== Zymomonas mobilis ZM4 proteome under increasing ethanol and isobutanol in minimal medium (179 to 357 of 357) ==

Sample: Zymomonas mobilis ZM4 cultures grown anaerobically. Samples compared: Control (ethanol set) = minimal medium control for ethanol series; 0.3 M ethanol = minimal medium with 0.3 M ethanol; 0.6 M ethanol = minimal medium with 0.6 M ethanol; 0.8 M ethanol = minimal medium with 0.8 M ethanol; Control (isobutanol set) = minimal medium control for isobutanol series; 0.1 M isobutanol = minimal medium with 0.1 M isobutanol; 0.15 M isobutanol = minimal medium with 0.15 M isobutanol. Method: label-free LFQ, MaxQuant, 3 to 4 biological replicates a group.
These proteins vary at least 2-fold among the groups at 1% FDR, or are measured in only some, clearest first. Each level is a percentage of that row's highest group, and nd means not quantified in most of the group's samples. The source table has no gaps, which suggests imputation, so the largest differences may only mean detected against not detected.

gene,description,Control (ethanol set),0.3 M ethanol,0.6 M ethanol,0.8 M ethanol,Control (isobutanol set),0.1 M isobutanol,0.15 M isobutanol
ZMO1423,Peptidase M16 domain protein,79,100,92,89,88,75,50
ZMO1874,BolA family protein,46,47,51,48,39,66,100
ZMO0059,Glycerate kinase,39,72,96,99,40,75,100
ZMO1718,Uncharacterized protein,81,100,93,88,77,70,45
ZMO1355,ABC transporter related protein,98,59,58,56,100,58,42
groES,Co-chaperonin GroES,41,38,50,55,36,61,100
ZMO0624,,78,100,90,81,99,79,21
ZMO1005,Methyltransferase,93,84,78,63,100,61,32
ZMO0736,Biotin carboxyl carrier protein of acetyl-CoA carboxylase,47,21,45,49,39,100,75
ZMO1272,Succinylglutamic semialdehyde dehydrogenase,57,100,91,82,61,67,44
queA,S-adenosylmethionine:tRNA ribosyltransferase-isomerase,100,79,58,43,96,72,84
ZMO0478,"Two component transcriptional regulator, winged helix family",50,69,69,69,51,78,100
ZMO1287,Glycosyl transferase group 1,93,70,76,71,100,76,42
ZMO1918,,43,54,64,67,45,67,100
grpE,Protein GrpE,48,58,79,89,47,74,100
ZMO0490,Oligopeptidase B,48,62,73,79,49,81,100
ZMO1133,Carbonic anhydrase,48,62,65,61,45,70,100
ZMO1386,5-bromo-4-chloroindolyl phosphate hydrolysis protein,45,52,59,61,40,68,100
ZMO1683,"L-asparaginase, type II",100,88,81,77,99,81,42
ZMO0770,Magnesium transporter MgtE,54,100,87,72,90,77,24
ZMO0160,Thioesterase superfamily protein,69,87,93,92,43,63,100
ZMO0964,"RND efflux system, outer membrane lipoprotein, NodT family",52,64,61,55,46,85,100
ZMO1374,NAD-dependent epimerase/dehydratase,48,55,72,80,50,80,100
groEL,Chaperonin GroEL,46,43,53,61,44,68,100
ZMO0798,"RND efflux system, outer membrane lipoprotein, NodT family",51,70,72,72,41,90,100
ZMO1861,2-nitropropane dioxygenase NPD,67,82,88,96,50,70,100
ZMO0974,Hopanoid biosynthesis associated protein HpnK,58,64,71,76,43,60,100
ZMO0038,,49,85,79,76,42,80,100
ZMO1890,Mitochondrial processing peptidase-like protein,97,57,46,42,100,61,50
ZMO0565,ATP-dependent helicase HrpB,72,54,35,22,100,47,20
ZMO1174,Surface antigen (D15),82,78,80,77,100,85,31
ZMO0631,"Sigma54 specific transcriptional regulator, Fis family",54,100,93,89,55,83,22
ZMO1511,DUF4167 domain-containing protein,100,64,63,50,96,59,43
ZMO0910,ABC transporter related protein,43,45,52,56,50,62,100
ZMO1679,AMP nucleosidase,46,50,61,63,46,71,100
ZMO0734,,52,67,68,72,48,70,100
ZMO0087,Uncharacterized protein,43,100,56,43,38,33,29
ZMO1712,Peptidyl-prolyl cis-trans isomerase,100,56,51,48,89,63,40
ZMO1352,Inner membrane protein YbhL,31,54,52,50,39,31,100
ZMO1389,Cytochrome c biogenesis protein transmembrane region,83,100,85,73,91,65,32
ZMO0922,Helix-turn-helix domain-containing protein,35,41,52,76,36,55,100
ZMO1222,3-oxoacyl-[acyl-carrier-protein] reductase,51,60,66,69,49,66,100
folD,Bifunctional protein FolD,80,49,57,62,72,77,100
ZMO1872,DUF4230 domain-containing protein,40,43,48,58,40,67,100
mutS,DNA mismatch repair protein MutS,87,97,76,57,100,54,46
ZMO1140,Acetolactate synthase small subunit,83,67,63,52,100,71,49
ZMO1251,DUF3617 family protein,88,100,80,68,89,85,40
ZMO0122,Uncharacterized protein,53,59,54,56,42,71,100
ZMOp219,,27,31,47,56,38,68,100
murD,UDP-N-acetylmuramoylalanine--D-glutamate ligase,100,72,64,59,99,53,47
ZMO1392,DUF2141 domain-containing protein,52,61,66,82,41,81,100
ZMOp218,,21,10,9,33,11,46,100
xseB,Exodeoxyribonuclease 7 small subunit,100,76,70,78,60,26,34
ZMO1231,Single-stranded-DNA-specific exonuclease RecJ,79,81,59,36,100,40,25
ZMO0886,DUF192 domain-containing protein,91,100,94,95,89,83,41
ZMO0331,Murein endopeptidase K,21,50,68,48,26,24,100
ZMO0133,Sel1 domain protein repeat-containing protein,97,100,93,80,96,99,34
ZMO1295,,82,54,45,46,96,100,91
hrcA,Heat-inducible transcription repressor HrcA,29,21,45,56,33,49,100
ZMO0719,Lytic transglycosylase catalytic,100,90,81,72,95,65,23
ZMO1127,tRNA-dihydrouridine synthase,97,67,66,55,100,50,39
ZMO0131,Metallophosphoesterase,98,88,83,81,100,92,49
ZMO1260,TonB-dependent receptor,98,100,73,37,98,41,24
ZMO1780,Antibiotic biosynthesis monooxygenase,52,51,63,79,38,58,100
ZMO1026,Uncharacterized protein,68,44,68,68,100,58,33
ZMO1932,Uncharacterized protein,82,46,31,20,100,47,31
pth,Peptidyl-tRNA hydrolase,99,48,50,48,100,78,81
ZMO1432,Fusaric acid resistance protein conserved region,52,54,42,40,100,47,21
clpS,ATP-dependent Clp protease adapter protein ClpS,89,91,100,100,91,79,47
ZMO1967,beta-lactamase,67,100,83,88,72,76,43
ZMO0748,Cysteine synthase,69,48,58,66,58,67,100
ZMO1068,Preprotein translocase subunit SecD,100,84,73,65,69,47,40
ZMO1466,Alpha/beta hydrolase fold protein,45,54,62,72,41,55,100
ZMO1857,"Transcriptional regulator, LysR family",17,31,19,18,15,50,100
ZMO1017,ABC transporter related protein,65,100,93,86,68,69,47
ZMO0801,Secretion protein HlyD family protein,51,86,85,78,43,100,94
ZMO0298,Uncharacterized protein,48,57,69,59,50,76,100
ZMO2017,Capsule biosynthesis phosphatase,100,77,67,66,70,45,36
ZMOp104,,81,47,52,58,83,75,100
ZMO0085,Methyl-accepting chemotaxis sensory transducer,33,66,100,98,39,72,81
ZMO0847,Carbohydrate-selective porin OprB,64,55,50,49,61,100,74
ZMO1959,Apolipoprotein A1/A4/E,89,96,96,99,100,73,43
ZMO0655,adenosine deaminase,76,100,85,82,90,81,50
ZMO1549,BolA family protein,54,72,62,51,27,42,100
ZMO1015,ABC-type transport auxiliary lipoprotein component domain-containing protein,57,100,86,68,45,58,55
ZMO0874,Hopanoid biosynthesis associated radical SAM protein HpnH,100,80,79,80,98,62,50
ZMO1013,dTTP/UTP pyrophosphatase,93,69,61,65,100,70,49
ZMO0918,Catalase,60,100,93,71,48,60,76
ZMO1334,YceI family protein,50,56,71,83,49,69,100
rpsT,Small ribosomal subunit protein bS20,100,71,73,69,89,61,49
ZMO1451,Purine nucleoside permease,89,72,66,65,100,81,50
ZMO0223,Putative auto-transporter adhesin head GIN domain-containing protein,67,100,64,53,70,51,30
ZMO0909,Glycosyl transferase group 1,67,58,56,50,63,64,100
ZMO1276,Uncharacterized protein,100,69,53,37,58,43,43
ZMO0511,Uncharacterized acyl-CoA thioester hydrolase ZMO0511,61,74,89,95,42,62,100
ZMO1020,ornithine decarboxylase,80,49,50,55,100,47,38
ZMO1694,TonB-dependent receptor,61,58,50,47,61,100,78
ZMO1735,Glycosyl transferase group 1,57,55,60,57,47,67,100
ZMO1113,FAD-dependent pyridine nucleotide-disulfide oxidoreductase,78,78,67,59,100,92,44
ZMO0597,Uncharacterized protein,91,100,89,75,90,67,24
ZMO1164,Phosphate regulon transcriptional regulatory protein PhoB,48,84,95,92,55,58,100
ZMO0786,Membrane bound FAD containing D-sorbitol dehydrogenase,100,77,79,73,69,45,55
ZMO1162,histidine kinase,30,95,100,70,46,63,80
ZMO0911,Polysaccharide export protein,95,96,87,83,100,72,46
phoU,Phosphate-specific transport system accessory protein PhoU homolog,62,80,88,94,45,52,100
ZMO1158,Aspartate racemase,52,60,69,84,37,55,100
ZMO1578,Short-chain dehydrogenase/reductase SDR,42,36,53,54,55,53,100
ZMO1507,,100,63,67,67,78,53,39
dxs2,1-deoxy-D-xylulose-5-phosphate synthase 2,100,58,56,49,76,55,44
ZMO1919,Thiol-disulfide isomerase,58,86,92,100,40,60,67
ZMO1754,Aldehyde Dehydrogenase,100,66,58,56,64,50,43
ZMO1989,Methylated-DNA/protein-cysteine methyltransferase,62,64,75,84,49,70,100
ZMO1815,TonB-dependent siderophore receptor,100,91,59,19,90,61,60
ZMO1660,Rap1a immunity protein domain-containing protein,100,67,53,56,35,39,78
ZMO1463,TonB-dependent receptor,77,56,59,44,100,53,27
ZMO1788,Uncharacterized protein,88,100,79,60,100,90,23
glnD,Bifunctional uridylyltransferase/uridylyl-removing enzyme,52,68,67,75,48,73,100
ZMO1808,Uncharacterized protein,97,68,68,73,100,70,49
ZMO1603,Beta-lactamase hydrolase-like protein phosphatase-like domain-containing protein,61,73,80,100,49,64,86
ZMO0509,Uncharacterized protein,72,100,67,68,87,66,42
ZMO0965,Efflux pump membrane protein,57,64,59,52,50,77,100
ZMO1745,Methionine synthase,100,70,59,49,100,67,63
ZMO1248,DUF3617 family protein,97,100,79,85,89,83,49
ZMO0116,"Transcriptional regulator, BadM/Rrf2 family",100,91,91,89,68,24,76
tatB,Sec-independent protein translocase protein TatB,54,48,51,58,71,100,82
ZMO1045,Phosphate-selective porin O and P,39,28,41,25,30,31,100
ybeY,Endoribonuclease YbeY,98,77,75,75,100,71,47
ZMO1818,4Fe-4S ferredoxin iron-sulfur binding domain protein,96,91,97,100,55,24,94
rpsN,Small ribosomal subunit protein uS14,91,78,75,84,100,79,43
ZMO1734,CDP-glycerol:poly(Glycerophosphate) glycerophosphotransferase,64,50,59,63,55,65,100
ZMO1717,TonB family protein,62,100,91,70,69,62,45
ZMO0508,GCN5-related N-acetyltransferase,100,66,61,49,82,51,47
ZMO1845,PhnA protein,100,95,76,67,94,71,49
ZMO1531,,100,55,51,49,63,40,55
ZMO1908,SmpA/OmlA domain protein,82,88,81,81,100,73,49
ZMO0563,chorismate mutase,92,100,89,80,72,48,47
kup,Probable potassium transport system protein Kup,68,99,96,98,100,86,46
ZMO0678,Nitroreductase,89,97,100,95,29,20,32
glf,Glucose facilitated diffusion protein,43,44,48,53,54,100,100
ZMO1828,Nitrogen fixation protein NifX,40,43,31,31,37,26,100
ZMO1027,Anaerobic ribonucleoside-triphosphate reductase activating protein,71,42,46,65,55,59,100
hisE,Phosphoribosyl-ATP pyrophosphatase,100,62,64,66,57,41,65
ZMOp202,,73,100,82,89,47,59,73
ZMO1950,Aminotransferase,44,82,97,93,71,83,100
ZMO0513,Phosphoesterase PA-phosphatase related protein,42,42,42,27,38,64,100
ZMO0907,Glucans biosynthesis glucosyltransferase H,56,63,39,46,100,56,49
tilS,tRNA(Ile)-lysidine synthase,53,50,56,59,59,69,100
ZMO1010,Cytoplasmic protein,46,89,90,100,38,43,34
ZMO0031,TonB-dependent receptor,33,40,40,31,28,33,100
ZMO1261,Extracellular solute-binding protein family 3,97,35,30,27,100,44,35
ZMO0809,UPF0235 protein ZMO0809,86,96,92,100,94,63,48
rpsR,Small ribosomal subunit protein bS18,100,67,70,85,83,66,49
ZMO0654,Chitooligosaccharide deacetylase,87,100,95,93,91,68,47
ZMO1021,Alpha/beta fold family hydrolase-like protein,48,65,76,69,50,74,100
ZMO1477,Uncharacterized protein,46,44,28,43,69,61,100
ZMO1671,Uncharacterized protein,86,100,84,62,95,64,46
nifH,Nitrogenase iron protein,83,100,38,35,91,52,49
ZMO1853,Dihydrodipicolinate synthetase,57,67,81,100,37,88,100
ZMO1102,histidine kinase,69,81,82,83,89,100,31
ZMO1495,Corrinoid adenosyltransferase,89,88,88,100,74,74,41
ZMO0603,Flagellar motor protein MotA,54,100,86,75,64,82,49
ZMO1403,Peptidase M23,100,83,89,56,77,49,54
ZMO0784,,100,56,59,64,63,48,50
ZMO0537,,62,64,61,64,100,70,47
ZMOp109,,67,83,79,100,43,51,99
ZMO2023,peptidoglycan lytic exotransglycosylase,82,58,51,35,100,55,65
rpsO,Small ribosomal subunit protein uS15,100,66,63,75,74,46,56
ZMO1196,Major facilitator superfamily MFS_1,47,81,77,100,71,98,65
ZMO0039,,100,83,85,82,97,76,49
ZMO1997,Protoporphyrinogen IX oxidase,52,85,100,69,49,66,71
ZMO0325,Beta-barrel assembly complex subunit BamF,86,85,100,79,49,73,74
ZMO0825,Peptidoglycan glycosyltransferase,91,88,82,65,100,62,43
ZMO2005,ATP synthase protein I,57,47,56,63,68,79,100
ZMO1728,Uncharacterized protein,61,43,44,42,71,100,69
lipB,Octanoyltransferase,42,93,98,100,82,83,82
ZMO0578,Sodium:dicarboxylate symporter,75,73,79,76,100,87,47
ZMO0972,Hopanoid biosynthesis associated glycosyl transferase protein HpnI,66,57,56,49,100,75,58
ZMO1896,,57,71,91,92,100,82,47
ZMO1527,Acriflavin resistance protein,64,100,83,68,70,61,47